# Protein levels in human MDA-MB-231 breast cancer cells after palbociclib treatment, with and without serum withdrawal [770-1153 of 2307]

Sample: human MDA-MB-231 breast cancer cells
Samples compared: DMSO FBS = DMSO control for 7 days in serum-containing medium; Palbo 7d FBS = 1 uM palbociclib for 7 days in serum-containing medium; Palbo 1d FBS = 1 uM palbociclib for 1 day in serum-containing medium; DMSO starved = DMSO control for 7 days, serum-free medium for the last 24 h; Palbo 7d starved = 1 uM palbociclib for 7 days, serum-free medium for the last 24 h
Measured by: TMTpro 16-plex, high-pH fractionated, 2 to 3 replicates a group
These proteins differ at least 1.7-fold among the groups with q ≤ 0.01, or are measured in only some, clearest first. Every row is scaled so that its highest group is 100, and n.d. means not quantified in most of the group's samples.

symbol	accession	description	DMSO FBS	Palbo 7d FBS	Palbo 1d FBS	DMSO starved	Palbo 7d starved
TMEM248	Q9NWD8	Transmembrane protein 248	45	100	37	46	63
VPS41	P49754	Vacuolar protein sorting-associated protein 41 homolog	46	99	48	51	100
C9orf78	Q9NZ63	Splicing factor C9orf78	100	44	95	88	45
RFC3	P40938	Replication factor C subunit 3	100	46	69	89	45
MTA2	O94776	Metastasis-associated protein MTA2	100	46	82	94	46
PDS5A	Q29RF7	Sister chromatid cohesion protein PDS5 homolog A	100	47	88	99	46
QTRT1	Q9BXR0	Queuine tRNA-ribosyltransferase catalytic subunit 1	91	44	100	82	45
OCC1	Q8TAD7	Overexpressed in colon carcinoma 1 protein	46	100	47	46	89
DEK	P35659	Protein DEK	99	37	79	100	41
ARL13B	Q3SXY8	ADP-ribosylation factor-like protein 13B	100	48	66	81	40
ADAM9	Q13443	Disintegrin and metalloproteinase domain-containing protein 9	52	100	48	44	74
ISY1	Q9ULR0	Pre-mRNA-splicing factor ISY1 homolog	100	46	89	95	48
PWP2	Q15269	Periodic tryptophan protein 2 homolog	100	46	99	88	47
TRIM16	O95361	Tripartite motif-containing protein 16	45	100	46	62	100
CETN3	O15182	Centrin-3	100	42	69	80	43
ILKAP	Q9H0C8	Integrin-linked kinase-associated serine/threonine phosphatase 2C	100	43	88	93	48
KIAA0586	Q9BVV6	Protein TALPID3	100	45	76	89	45
AEBP2	Q6ZN18	Zinc finger protein AEBP2	99	48	100	100	42
ELL	P55199	RNA polymerase II elongation factor ELL	100	47	79	83	45
MORF4L1	Q9UBU8	Mortality factor 4-like protein 1	100	46	74	93	46
MAD2L1	Q13257	Mitotic spindle assembly checkpoint protein MAD2A	100	49	61	87	45
SRGN	P10124	Serglycin	55	100	51	42	68
PPP2R1B	P30154	Serine/threonine-protein phosphatase 2A 65 kDa regulatory subunit A beta isoform	100	46	100	94	43
MPHOSPH6	Q99547	M-phase phosphoprotein 6	100	47	92	96	46
BUD31	P41223	Protein BUD31 homolog	100	44	82	92	46
RSBN1L	Q6PCB5	Lysine-specific demethylase RSBN1L	100	46	81	84	45
RFC5	P40937	Replication factor C subunit 5	100	45	74	97	45
EIF5	P55010	Eukaryotic translation initiation factor 5	100	44	83	80	47
JADE2	Q9NQC1	E3 ubiquitin-protein ligase Jade-2	93	45	70	100	49
MDN1	Q9NU22	Midasin	100	48	96	82	46
PLBD2	Q8NHP8	Putative phospholipase B-like 2	46	78	54	47	100
CAT	P04040	Catalase	39	87	46	50	100
TONSL	Q96HA7	Tonsoku-like protein	100	43	66	89	46
TSPAN14	Q8NG11	Tetraspanin-14	46	100	44	46	68
TUFT1	Q9NNX1	Tuftelin	50	100	53	46	95
METTL1	Q9UBP6	tRNA (guanine-N(7)-)-methyltransferase	100	34	89	89	39
MT1E	P04732	Metallothionein-1E	69	41	100	69	26
ME1	P48163	NADP-dependent malic enzyme	37	94	43	43	100
LIG3	P49916	DNA ligase 3	100	46	99	96	50
NOC4L	Q9BVI4	Nucleolar complex protein 4 homolog	100	46	96	95	48
BMS1	Q14692	Ribosome biogenesis protein BMS1 homolog	100	45	80	81	47
CD99L2	Q8TCZ2	CD99 antigen-like protein 2	40	100	37	52	75
PC	P11498	Pyruvate carboxylase, mitochondrial	46	99	45	52	100
LUC7L	Q9NQ29	Putative RNA-binding protein Luc7-like 1	96	38	100	97	42
LTBR	P36941	Tumor necrosis factor receptor superfamily member 3	46	100	50	45	77
TTC4	O95801	Tetratricopeptide repeat protein 4	100	42	98	75	42
DSG2	Q14126	Desmoglein-2	55	100	43	49	65
NOB1	Q9ULX3	RNA-binding protein NOB1	95	45	100	81	45
NXN	Q6DKJ4	Nucleoredoxin	48	100	47	47	98
CASP4	P49662	Caspase-4	48	100	55	45	97
BTG3	Q14201	Protein BTG3	100	50	53	81	38
TRPM4	Q8TD43	Transient receptor potential cation channel subfamily M member 4	46	100	45	47	92
FANCI	Q9NVI1	Fanconi anemia group I protein	100	44	39	99	39
DIAPH3	Q9NSV4	Protein diaphanous homolog 3	100	56	58	76	44
CHAC2	Q8WUX2	Glutathione-specific gamma-glutamylcyclotransferase 2	100	42	84	80	44
USP13	Q92995	Ubiquitin carboxyl-terminal hydrolase 13	100	49	88	90	46
RBPJ	Q06330	Recombining binding protein suppressor of hairless	100	45	90	90	48
PHF6	Q8IWS0	PHD finger protein 6	100	45	92	97	48
MMTAG2	Q9BU76	Multiple myeloma tumor-associated protein 2	100	46	76	99	50
EAPP	Q56P03	E2F-associated phosphoprotein	100	46	90	100	54
ECM1	Q16610	Extracellular matrix protein 1	48	100	40	53	86
WDR75	Q8IWA0	WD repeat-containing protein 75	96	48	100	85	46
RSL1D1	O76021	Ribosomal L1 domain-containing protein 1	100	45	95	81	47
PCNA	P12004	Proliferating cell nuclear antigen	98	35	68	100	38
RBM6	P78332	RNA-binding protein 6	100	47	93	95	48
KCT2	Q8NC54	Keratinocyte-associated transmembrane protein 2	42	100	45	51	65
CHRAC1	Q9NRG0	Chromatin accessibility complex protein 1	100	42	78	89	43
LDAF1	Q96B96	Lipid droplet assembly factor 1	40	100	41	41	83
LAMP2	P13473	Lysosome-associated membrane glycoprotein 2	49	98	46	51	100
PRPF3	O43395	U4/U6 small nuclear ribonucleoprotein Prp3	100	46	86	87	45
ZNF787	Q6DD87	Zinc finger protein 787	97	43	95	100	44
USP39	Q53GS9	Ubiquitin carboxyl-terminal hydrolase 39	100	47	83	92	46
TMEM208	Q9BTX3	Transmembrane protein 208	40	56	40	55	100
DHX16	O60231	Pre-mRNA-splicing factor ATP-dependent RNA helicase DHX16	100	48	88	99	47
MCM3	P25205	DNA replication licensing factor MCM3	100	47	52	94	48
IK	Q13123	Protein Red	100	45	85	91	51
PYGL	P06737	Glycogen phosphorylase, liver form	48	98	51	46	100
RBM27	Q9P2N5	RNA-binding protein 27	100	47	98	95	49
GTF2F1	P35269	General transcription factor IIF subunit 1	98	45	100	89	49
PPWD1	Q96BP3	Peptidylprolyl isomerase domain and WD repeat-containing protein 1	100	47	93	100	48
DECR1	Q16698	2,4-dienoyl-CoA reductase [(3E)-enoyl-CoA-producing], mitochondrial	46	95	47	51	100
SMC6	Q96SB8	Structural maintenance of chromosomes protein 6	100	47	86	99	48
UNG	P13051	Uracil-DNA glycosylase	100	72	45	96	72
YY1	P25490	Transcriptional repressor protein YY1	98	47	81	100	48
BDH1	Q02338	D-beta-hydroxybutyrate dehydrogenase, mitochondrial	50	92	50	47	100
SPDL1	Q96EA4	Protein Spindly	100	47	54	71	45
TERF2IP	Q9NYB0	Telomeric repeat-binding factor 2-interacting protein 1	100	46	84	91	48
CCN3	P48745	CCN family member 3	40	78	51	39	100
SEMA7A	O75326	Semaphorin-7A	68	100	76	40	41
TNIK	Q9UKE5	TRAF2 and NCK-interacting protein kinase	40	100	54	48	92
HLA-C	P10321	HLA class I histocompatibility antigen, C alpha chain	49	100	47	59	98
GALC	P54803	Galactocerebrosidase	45	83	52	50	100
SUPT16H	Q9Y5B9	FACT complex subunit SPT16	100	43	88	94	48
PPM1G	O15355	Protein phosphatase 1G	100	46	79	85	45
FDFT1	P37268	Squalene synthase	45	83	51	100	72
HLA-B	P01889	HLA class I histocompatibility antigen, B alpha chain	50	100	46	55	98
PSAP	P07602	Prosaposin	31	80	31	37	100
MED30	Q96HR3	Mediator of RNA polymerase II transcription subunit 30	100	39	83	85	45
CENPC	Q03188	Centromere protein C	82	44	80	100	48
PLIN3	O60664	Perilipin-3	45	89	53	52	100
CHAF1B	Q13112	Chromatin assembly factor 1 subunit B	100	49	49	87	47
HDAC5	Q9UQL6	Histone deacetylase 5	36	100	40	39	93
GALNT5	Q7Z7M9	Polypeptide N-acetylgalactosaminyltransferase 5	46	90	50	54	100
DDX49	Q9Y6V7	Probable ATP-dependent RNA helicase DDX49	100	47	85	84	47
CBX2	Q14781	Chromobox protein homolog 2	100	48	68	90	44
DHX33	Q9H6R0	ATP-dependent RNA helicase DHX33	100	48	89	76	46
TIA1	P31483	Cytotoxic granule associated RNA binding protein TIA1	87	43	90	100	50
GTPBP4	Q9BZE4	GTP-binding protein 4	100	46	92	77	44
CAPRIN2	Q6IMN6	Caprin-2	43	100	52	51	92
GTF2F2	P13984	General transcription factor IIF subunit 2	99	45	100	88	50
TM7SF2	O76062	Delta(14)-sterol reductase TM7SF2	42	100	41	62	99
GSTM3	P21266	Glutathione S-transferase Mu 3	45	84	52	51	100
GBA1	P04062	Lysosomal acid glucosylceramidase	47	91	50	51	100
SERF2	P84101	Small EDRK-rich factor 2	100	43	99	82	48
NOL6	Q9H6R4	Nucleolar protein 6	100	47	94	80	48
EXOSC2	Q13868	Exosome complex component RRP4	100	47	92	91	49
PHF8	Q9UPP1	Histone lysine demethylase PHF8	100	45	88	86	47
PRPF18	Q99633	Pre-mRNA-splicing factor 18	100	47	82	89	49
SRSF6	Q13247	Serine/arginine-rich splicing factor 6	100	47	88	93	52
TMEM181	Q9P2C4	Transmembrane protein 181	47	100	50	49	91
PRR11	Q96HE9	Proline-rich protein 11	100	52	42	71	44
ZEB1	P37275	Zinc finger E-box-binding homeobox 1	100	50	86	99	47
FRMD8	Q9BZ67	FERM domain-containing protein 8	47	100	51	50	97
UBL3	O95164	Ubiquitin-like protein 3	38	100	42	40	81
GATAD2B	Q8WXI9	Transcriptional repressor p66-beta	97	47	84	100	49
TXLNG	Q9NUQ3	Gamma-taxilin	100	46	85	78	48
TOP1	P11387	DNA topoisomerase 1	100	46	98	90	45
TMEM127	O75204	Transmembrane protein 127	43	100	51	53	79
ATP8B1	O43520	Phospholipid-transporting ATPase IC	50	100	51	42	68
WRN	Q14191	Bifunctional 3'-5' exonuclease/ATP-dependent helicase WRN	100	42	70	79	51
ACYP2	P14621	Acylphosphatase-2	47	84	50	50	100
HK1	P19367	Hexokinase-1	48	98	52	45	100
JMJD1C	Q15652	Probable JmjC domain-containing histone demethylation protein 2C	100	50	83	95	46
HSPB8	Q9UJY1	Heat shock protein beta-8	40	100	42	45	82
SULT1A4	P0DMN0	Sulfotransferase 1A4	41	100	31	53	87
CHERP	Q8IWX8	Calcium homeostasis endoplasmic reticulum protein	100	45	84	87	50
CALU	O43852	Calumenin	44	100	43	42	97
BCAT2	O15382	Branched-chain-amino-acid aminotransferase, mitochondrial	48	98	52	49	100
SLC38A2	Q96QD8	Sodium-coupled neutral amino acid symporter 2	47	100	41	53	61
WDR74	Q6RFH5	WD repeat-containing protein 74	100	47	80	77	46
GINS1	Q14691	DNA replication complex GINS protein PSF1	100	46	60	97	45
BRD4	O60885	Bromodomain-containing protein 4	100	44	83	99	47
GGCX	P38435	Vitamin K-dependent gamma-carboxylase	50	99	49	48	100
NR2F2	P24468	COUP transcription factor 2	100	45	98	67	42
RNF2	Q99496	E3 ubiquitin-protein ligase RING2	100	45	78	86	49
MAX	P61244	Protein max	98	46	100	77	45
ZNF574	Q6ZN55	Zinc finger protein 574	100	46	87	92	49
ZNF280D	Q6N043	Zinc finger protein 280D	95	44	91	100	48
HSPBP1	Q9NZL4	Hsp70-binding protein 1	90	47	100	88	52
RPL36A	P83881	Large ribosomal subunit protein eL42	100	45	93	79	49
NAGS	Q8N159	N-acetylglutamate synthase, mitochondrial	100	40	81	77	36
C5orf24	Q7Z6I8	UPF0461 protein C5orf24	91	44	90	100	55
NEU1	Q99519	Sialidase-1	45	81	53	56	100
PAPSS2	O95340	Bifunctional 3'-phosphoadenosine 5'-phosphosulfate synthase 2	50	100	51	44	86
CERCAM	Q5T4B2	Inactive glycosyltransferase 25 family member 3	39	100	57	49	94
HSD17B7	P56937	3-keto-steroid reductase/17-beta-hydroxysteroid dehydrogenase 7	47	100	49	61	95
SELENOH	Q8IZQ5	Selenoprotein H	100	44	95	79	46
MMAA	Q8IVH4	Methylmalonic aciduria type A protein, mitochondrial	49	93	42	50	100
ARL6IP5	O75915	PRA1 family protein 3	30	94	34	37	100
ACAD10	Q6JQN1	Acyl-CoA dehydrogenase family member 10	45	97	45	47	100
CHD4	Q14839	Chromodomain-helicase-DNA-binding protein 4	100	46	86	94	45
PRSS23	O95084	Serine protease 23	45	100	44	48	85
LYPLAL1	Q5VWZ2	Lysophospholipase-like protein 1	48	93	54	51	100
CALCOCO2	Q13137	Calcium-binding and coiled-coil domain-containing protein 2	56	100	53	41	64
TFRC	P02786	Transferrin receptor protein 1	100	81	75	52	46
RAI14	Q9P0K7	Ankycorbin	55	100	59	47	95
RPS6KA5	O75582	Ribosomal protein S6 kinase alpha-5	81	46	61	100	50
UQCC3	Q6UW78	Ubiquinol-cytochrome-c reductase complex assembly factor 3	100	39	87	76	54
PSME3	P61289	Proteasome activator complex subunit 3	100	44	97	81	43
SPATA20	Q8TB22	Spermatogenesis-associated protein 20	43	94	48	52	100
RBM17	Q96I25	Splicing factor 45	100	47	84	88	50
BCKDHB	P21953	2-oxoisovalerate dehydrogenase subunit beta, mitochondrial	47	90	52	56	100
DHX30	Q7L2E3	ATP-dependent RNA helicase DHX30	100	47	94	89	49
AKR1B1	P15121	Aldo-keto reductase family 1 member B1	43	86	44	49	100
H6PD	O95479	GDH/6PGL endoplasmic bifunctional protein	45	95	53	59	100
PRKRIP1	Q9H875	PRKR-interacting protein 1	100	47	86	96	55
HADHB	P55084	Trifunctional enzyme subunit beta, mitochondrial	37	91	38	38	100
SSRP1	Q08945	FACT complex subunit SSRP1	100	42	84	93	47
CTSB	P07858	Cathepsin B	46	87	49	53	100
SNW1	Q13573	SNW domain-containing protein 1	100	46	85	94	49
DSP	P15924	Desmoplakin	52	100	53	47	90
SCAF4	O95104	SR-related and CTD-associated factor 4	100	47	90	96	45
ZNF384	Q8TF68	Zinc finger protein 384	100	44	86	100	44
CHIC2	Q9UKJ5	Cysteine-rich hydrophobic domain-containing protein 2	50	100	42	46	60
TLE3	Q04726	Transducin-like enhancer protein 3	86	47	70	100	53
SAP30	O75446	Histone deacetylase complex subunit SAP30	100	47	65	97	47
EXOSC3	Q9NQT5	Exosome complex component RRP40	100	48	92	92	49
NPEPL1	Q8NDH3	Probable aminopeptidase NPEPL1	43	82	52	55	100
RBM39	Q14498	RNA-binding protein 39	100	48	83	91	49
RP9	Q8TA86	Retinitis pigmentosa 9 protein	100	44	94	94	48
ITGB2	P05107	Integrin beta-2	52	100	48	53	98
DPYSL2	Q16555	Dihydropyrimidinase-related protein 2	47	97	50	64	100
ATP2C1	P98194	Calcium-transporting ATPase type 2C member 1	47	100	51	50	84
CASP1	P29466	Caspase-1	43	100	39	47	95
DMAP1	Q9NPF5	DNA methyltransferase 1-associated protein 1	96	48	82	100	52
MFSD1	Q9H3U5	Lysosomal dipeptide transporter MFSD1	49	100	53	48	94
RBM7	Q9Y580	RNA-binding protein 7	100	49	88	90	46
BRCA2	P51587	Breast cancer type 2 susceptibility protein	55	100	43	52	82
POLR3F	Q9H1D9	DNA-directed RNA polymerase III subunit RPC6	100	47	76	84	50
SLU7	O95391	Pre-mRNA-splicing factor SLU7	100	48	83	98	52
HPF1	Q9NWY4	Histone PARylation factor 1	98	46	81	100	51
TBP	P20226	TATA-box-binding protein	100	48	84	90	48
HADHA	P40939	Trifunctional enzyme subunit alpha, mitochondrial	39	95	40	40	100
RAB6B	Q9NRW1	Ras-related protein Rab-6B	33	100	32	44	85
TRADD	Q15628	Tumor necrosis factor receptor type 1-associated DEATH domain protein	47	94	56	52	100
PLXNA3	P51805	Plexin-A3	43	100	49	50	96
PDCD2L	Q9BRP1	Programmed cell death protein 2-like	92	47	100	69	51
UBA7	P41226	Ubiquitin-like modifier-activating enzyme 7	48	100	57	61	100
TNFAIP2	Q03169	Tumor necrosis factor alpha-induced protein 2	48	100	49	56	93
FEN1	P39748	Flap endonuclease 1	99	45	67	100	47
ACLY	P53396	ATP-citrate synthase	37	92	39	39	100
ATP6V0D1	P61421	V-type proton ATPase subunit d 1	49	100	50	52	97
GTF3C6	Q969F1	General transcription factor 3C polypeptide 6	100	44	80	91	45
RNF40	O75150	E3 ubiquitin-protein ligase BRE1B	100	48	86	96	49
KNOP1	Q1ED39	Lysine-rich nucleolar protein 1	100	44	93	83	46
PHLDA1	Q8WV24	Pleckstrin homology-like domain family A member 1	98	50	100	99	49
SNIP1	Q8TAD8	Smad nuclear-interacting protein 1	96	49	87	100	50
PHIP	Q8WWQ0	PH-interacting protein	100	49	78	95	49
CLN5	O75503	Bis(monoacylglycero)phosphate synthase CLN5	50	81	60	45	100
ZMAT2	Q96NC0	Zinc finger matrin-type protein 2	100	48	89	100	57
RBM19	Q9Y4C8	Probable RNA-binding protein 19	100	47	79	77	49
CYB5R3	P00387	NADH-cytochrome b5 reductase 3	47	100	47	49	99
CDK18	Q07002	Cyclin-dependent kinase 18	39	100	38	33	80
RAB32	Q13637	Ras-related protein Rab-32	51	100	55	48	82
GSTM4	Q03013	Glutathione S-transferase Mu 4	40	69	59	75	100
ACTR8	Q9H981	Actin-related protein 8	100	49	91	92	51
C19orf53	Q9UNZ5	Leydig cell tumor 10 kDa protein homolog	99	35	100	84	37
DTNA	Q9Y4J8	Dystrobrevin alpha	53	100	54	45	94
TMEM53	Q6P2H8	Transmembrane protein 53	41	90	52	58	100
PDE1C	Q14123	Dual specificity calcium/calmodulin-dependent 3',5'-cyclic nucleotide phosphodiesterase 1C	91	47	100	68	49
PGM2L1	Q6PCE3	Glucose 1,6-bisphosphate synthase	48	92	54	55	100
IRF7	Q92985	Interferon regulatory factor 7	75	39	79	100	42
PODXL	O00592	Podocalyxin	50	100	52	46	84
TMEM104	Q8NE00	Transmembrane protein 104	45	100	43	42	79
PTPN2	P17706	Tyrosine-protein phosphatase non-receptor type 2	100	52	95	88	49
NOP53	Q9NZM5	Ribosome biogenesis protein NOP53	100	48	88	85	48
DCAF1	Q9Y4B6	DDB1- and CUL4-associated factor 1	100	49	87	94	50
VAMP8	Q9BV40	Vesicle-associated membrane protein 8	47	100	42	47	87
SH3BGRL	O75368	Adapter SH3BGRL	38	83	40	46	100
NOP2	P46087	28S rRNA (cytosine(4447)-C(5))-methyltransferase	94	46	100	78	47
RPL7L1	Q6DKI1	Ribosomal protein uL30-like	100	48	96	84	49
NCOA4	Q13772	Nuclear receptor coactivator 4	46	100	44	48	78
MCM5	P33992	DNA replication licensing factor MCM5	100	49	54	97	50
PRCC	Q92733	Proline-rich protein PRCC	100	48	91	90	54
NRM	Q8IXM6	Nurim	93	46	75	100	48
ISG15	P05161	Ubiquitin-like protein ISG15	49	100	52	52	99
FBXO28	Q9NVF7	F-box only protein 28	100	52	76	90	49
CD46	P15529	Membrane cofactor protein	54	100	48	55	88
CRABP2	P29373	Cellular retinoic acid-binding protein 2	100	46	67	84	46
ITGA5	P08648	Integrin alpha-5	52	100	47	49	67
HLA-A	P04439	HLA class I histocompatibility antigen, A alpha chain	55	100	48	62	98
NME7	Q9Y5B8	Nucleoside diphosphate kinase homolog 7	92	49	100	86	49
CDKN2C	P42773	Cyclin-dependent kinase 4 inhibitor C	83	48	88	100	55
RNF13	O43567	E3 ubiquitin-protein ligase RNF13	48	100	56	52	96
EPCAM	P16422	Epithelial cell adhesion molecule	99	54	84	100	44
NELFE	P18615	Negative elongation factor E	100	49	91	96	53
PDCD2	Q16342	Programmed cell death protein 2	96	46	100	66	48
CEP97	Q8IW35	Centrosomal protein of 97 kDa	95	55	65	100	49
DHX37	Q8IY37	Probable ATP-dependent RNA helicase DHX37	100	49	91	84	52
CCN2	P29279	CCN family member 2	60	100	43	55	57
GTF2B	Q00403	Transcription initiation factor IIB	100	48	87	94	57
SAPCD2	Q86UD0	Suppressor APC domain-containing protein 2	100	42	64	80	44
ATP13A2	Q9NQ11	Polyamine-transporting ATPase 13A2	49	100	51	52	93
PPP4R3B	Q5MIZ7	Serine/threonine-protein phosphatase 4 regulatory subunit 3B	100	47	89	97	47
DNAJC8	O75937	DnaJ homolog subfamily C member 8	100	46	92	94	49
C11orf98	E9PRG8	Uncharacterized protein C11orf98	92	47	100	82	50
TOM1	O60784	Target of Myb1 membrane trafficking protein	49	94	53	55	100
HAT1	O14929	Histone acetyltransferase type B catalytic subunit	98	49	75	100	51
STAT6	P42226	Signal transducer and activator of transcription 6	48	89	62	55	100
KMT2A	Q03164	Histone-lysine N-methyltransferase 2A	100	53	76	93	49
SLC8B1	Q6J4K2	Mitochondrial sodium/calcium exchanger protein	47	100	42	47	90
YJU2	Q9BW85	Splicing factor YJU2	97	49	85	100	51
SMARCC1	Q92922	SWI/SNF complex subunit SMARCC1	100	51	88	92	47
SLC20A1	Q8WUM9	Sodium-dependent phosphate transporter 1	54	100	43	65	70
PAK1IP1	Q9NWT1	p21-activated protein kinase-interacting protein 1	100	49	95	81	50
SF3A2	Q15428	Splicing factor 3A subunit 2	100	49	85	96	52
WIZ	O95785	Protein Wiz	100	49	87	89	50
BRD8	Q9H0E9	Bromodomain-containing protein 8	93	49	79	100	54
HEATR1	Q9H583	HEAT repeat-containing protein 1	96	51	100	83	49
ZFYVE21	Q9BQ24	Zinc finger FYVE domain-containing protein 21	49	100	48	48	75
CAMK2D	Q13557	Calcium/calmodulin-dependent protein kinase type II subunit delta	49	97	55	60	100
SCP2	P22307	Sterol carrier protein 2	38	91	41	43	100
GNAI2	P04899	Guanine nucleotide-binding protein G(i) subunit alpha-2	49	100	52	61	100
SNTB1	Q13884	Beta-1-syntrophin	51	98	50	56	100
MEAK7	Q6P9B6	MTOR-associated protein MEAK7	49	99	62	54	100
AK6	Q9Y3D8	Adenylate kinase isoenzyme 6	100	48	98	82	47
ZDHHC9	Q9Y397	Palmitoyltransferase ZDHHC9	42	100	36	39	63
GON4L	Q3T8J9	GON-4-like protein	100	50	78	84	46
NPEPPS	P55786	Puromycin-sensitive aminopeptidase	48	91	56	51	100
MILR1	Q7Z6M3	Allergin-1	43	100	57	67	81
DHRS7	Q9Y394	Dehydrogenase/reductase SDR family member 7	50	100	59	49	91
CLASRP	Q8N2M8	CLK4-associating serine/arginine rich protein	100	49	84	92	51
SGO2	Q562F6	Shugoshin 2	100	48	39	84	47
VIPR1	P32241	Vasoactive intestinal polypeptide receptor 1	44	84	56	60	100
PTPRJ	Q12913	Receptor-type tyrosine-protein phosphatase eta	48	100	52	63	88
HSD17B4	P51659	Peroxisomal multifunctional enzyme type 2	50	98	52	53	100
NGDN	Q8NEJ9	Neuroguidin	100	46	96	92	48
CD81	P60033	CD81 antigen	51	100	51	46	76
ECHDC1	Q9NTX5	Ethylmalonyl-CoA decarboxylase	50	91	52	50	100
SLC4A1AP	Q9BWU0	Kanadaptin	100	49	89	91	49
SLFN5	Q08AF3	Schlafen family member 5	48	86	64	61	100
PPIE	Q9UNP9	Peptidyl-prolyl cis-trans isomerase E	100	47	89	90	51
CARD16	Q5EG05	Caspase recruitment domain-containing protein 16	40	89	38	46	100
PLXNB2	O15031	Plexin-B2	49	100	60	50	83
FASN	P49327	Fatty acid synthase	45	100	50	50	92
MRTO4	Q9UKD2	mRNA turnover protein 4 homolog	100	49	94	85	49
FSAF1	Q8NDD1	40S small subunit processome assembly factor 1	100	48	79	98	52
CEP55	Q53EZ4	Centrosomal protein of 55 kDa	98	66	49	100	60
PLRG1	O43660	Pleiotropic regulator 1	100	49	84	91	52
DDX20	Q9UHI6	Probable ATP-dependent RNA helicase DDX20	97	48	100	80	49
FAT1	Q14517	Protocadherin Fat 1	54	100	42	55	72
MCM6	Q14566	DNA replication licensing factor MCM6	100	50	56	95	52
WDR83	Q9BRX9	WD repeat domain-containing protein 83	100	49	89	98	57
ASF1A	Q9Y294	Histone chaperone ASF1A	74	38	86	100	44
SDCBP	O00560	Syntenin-1	53	100	48	58	79
SLC67A1	Q96BI1	Solute carrier family 67 member A1	43	100	44	51	99
DNAJC2	Q99543	DnaJ homolog subfamily C member 2	100	50	97	84	51
RNF220	Q5VTB9	E3 ubiquitin-protein ligase RNF220	100	48	83	98	50
HEG1	Q9ULI3	Protein HEG homolog 1	42	100	42	41	76
PML	P29590	Protein PML	47	91	57	57	100
METAP2	P50579	Methionine aminopeptidase 2	100	45	90	92	55
CYB5A	P00167	Cytochrome b5	49	97	47	51	100
UTP6	Q9NYH9	U3 small nucleolar RNA-associated protein 6 homolog	100	51	86	86	49
UIMC1	Q96RL1	BRCA1-A complex subunit RAP80	100	51	85	91	50
PDS5B	Q9NTI5	Sister chromatid cohesion protein PDS5 homolog B	96	51	85	100	50
SDSL	Q96GA7	Serine dehydratase-like	49	90	62	54	100
ZNF281	Q9Y2X9	Zinc finger protein 281	100	49	88	95	51
AGRN	O00468	Agrin	45	100	70	54	77
GNS	P15586	N-acetylglucosamine-6-sulfatase	46	77	54	47	100
ACSS3	Q9H6R3	Acyl-CoA synthetase short-chain family member 3, mitochondrial	50	94	51	58	100
TOLLIP	Q9H0E2	Toll-interacting protein	50	100	55	53	96
IDH1	O75874	Isocitrate dehydrogenase [NADP] cytoplasmic	42	90	51	56	100
PRPF19	Q9UMS4	Pre-mRNA-processing factor 19	100	50	92	89	50
AACS	Q86V21	Acetoacetyl-CoA synthetase	49	100	59	59	91
METTL5	Q9NRN9	rRNA N(6)-adenosine-methyltransferase METTL5	97	49	100	81	48
TOP3A	Q13472	DNA topoisomerase 3-alpha	100	51	58	84	49
SMARCE1	Q969G3	SWI/SNF-related matrix-associated actin-dependent regulator of chromatin subfamily E member 1	100	51	82	94	48
SUPT4H1	P63272	Transcription elongation factor SPT4	100	48	81	88	56
CPT2	P23786	Carnitine O-palmitoyltransferase 2, mitochondrial	42	91	48	48	100
LRP12	Q9Y561	Low-density lipoprotein receptor-related protein 12	54	100	44	53	63
ZC3H4	Q9UPT8	Zinc finger CCCH domain-containing protein 4	97	50	90	100	57
RRP8	O43159	Ribosomal RNA-processing protein 8	95	50	100	86	51
IRF2BP1	Q8IU81	Interferon regulatory factor 2-binding protein 1	94	49	75	100	57
CD63	P08962	CD63 antigen	39	99	36	38	100
CGAS	Q8N884	Cyclic GMP-AMP synthase	100	51	75	90	49
MPV17	P39210	Mitochondrial inner membrane protein Mpv17	51	95	54	51	100
SF3A3	Q12874	Splicing factor 3A subunit 3	100	46	85	92	50
PNKP	Q96T60	Bifunctional polynucleotide phosphatase/kinase	93	50	87	100	56
WDR37	Q9Y2I8	WD repeat-containing protein 37	49	99	53	50	100
RBM47	A0AV96	RNA-binding protein 47	45	81	40	57	100
RCN1	Q15293	Reticulocalbin-1	48	93	51	49	100
MCM4	P33991	DNA replication licensing factor MCM4	100	49	57	98	52
MPHOSPH9	Q99550	M-phase phosphoprotein 9	100	48	65	83	43
MYO18A	Q92614	Unconventional myosin-XVIIIa	49	91	61	73	100
ZNF444	Q8N0Y2	Zinc finger protein 444	90	46	100	91	47
PM20D2	Q8IYS1	Xaa-Arg dipeptidase	100	48	90	84	45
NPC2	P61916	NPC intracellular cholesterol transporter 2	48	78	59	64	100
TRIOBP	Q9H2D6	TRIO and F-actin-binding protein	50	90	56	61	100
MGA	Q8IWI9	MAX gene-associated protein	100	51	79	90	50
RPRD1B	Q9NQG5	Regulation of nuclear pre-mRNA domain-containing protein 1B	97	51	84	100	53
POC5	Q8NA72	Centrosomal protein POC5	100	51	80	90	49
MROH1	Q8NDA8	Maestro heat-like repeat-containing protein family member 1	39	93	48	43	100
SPTY2D1	Q68D10	Protein SPT2 homolog	100	48	90	79	46
GTF3C3	Q9Y5Q9	General transcription factor 3C polypeptide 3	100	46	82	97	48
GALNT13	Q8IUC8	Polypeptide N-acetylgalactosaminyltransferase 13	95	40	64	100	45
MYL9	P24844	Myosin regulatory light polypeptide 9	45	99	71	53	100
LPCAT4	Q643R3	Lysophospholipid acyltransferase LPCAT4	52	100	56	48	93
ACBD7	Q8N6N7	Acyl-CoA-binding domain-containing protein 7	72	47	67	100	60
NUP37	Q8NFH4	Nucleoporin Nup37	100	50	90	87	52
POLR2K	P53803	DNA-directed RNA polymerases I, II, and III subunit RPABC4	100	47	80	80	49
GNB2	P62879	Guanine nucleotide-binding protein G(I)/G(S)/G(T) subunit beta-2	52	100	50	63	99
PHF20L1	A8MW92	PHD finger protein 20-like protein 1	100	48	89	100	47
RBM8A	Q9Y5S9	RNA-binding protein 8A	100	37	85	84	41
CTSD	P07339	Cathepsin D	40	78	49	60	100
CENPK	Q9BS16	Centromere protein K	100	40	51	90	40
CALD1	Q05682	Caldesmon	55	100	62	50	94
SSNA1	O43805	Microtubule nucleation factor SSNA1	99	48	100	99	56
CPOX	P36551	Oxygen-dependent coproporphyrinogen-III oxidase, mitochondrial	51	97	50	52	100
CHTF18	Q8WVB6	Chromosome transmission fidelity protein 18 homolog	100	50	81	98	57
LTV1	Q96GA3	Protein LTV1 homolog	100	45	96	74	42
CRYBG1	Q9Y4K1	Beta/gamma crystallin domain-containing protein 1	88	50	83	100	52
CCND1	P24385	G1/S-specific cyclin-D1	48	91	100	53	99
PUS7	Q96PZ0	Pseudouridylate synthase 7 homolog	100	52	96	88	51
ZC3H18	Q86VM9	Zinc finger CCCH domain-containing protein 18	100	49	82	88	53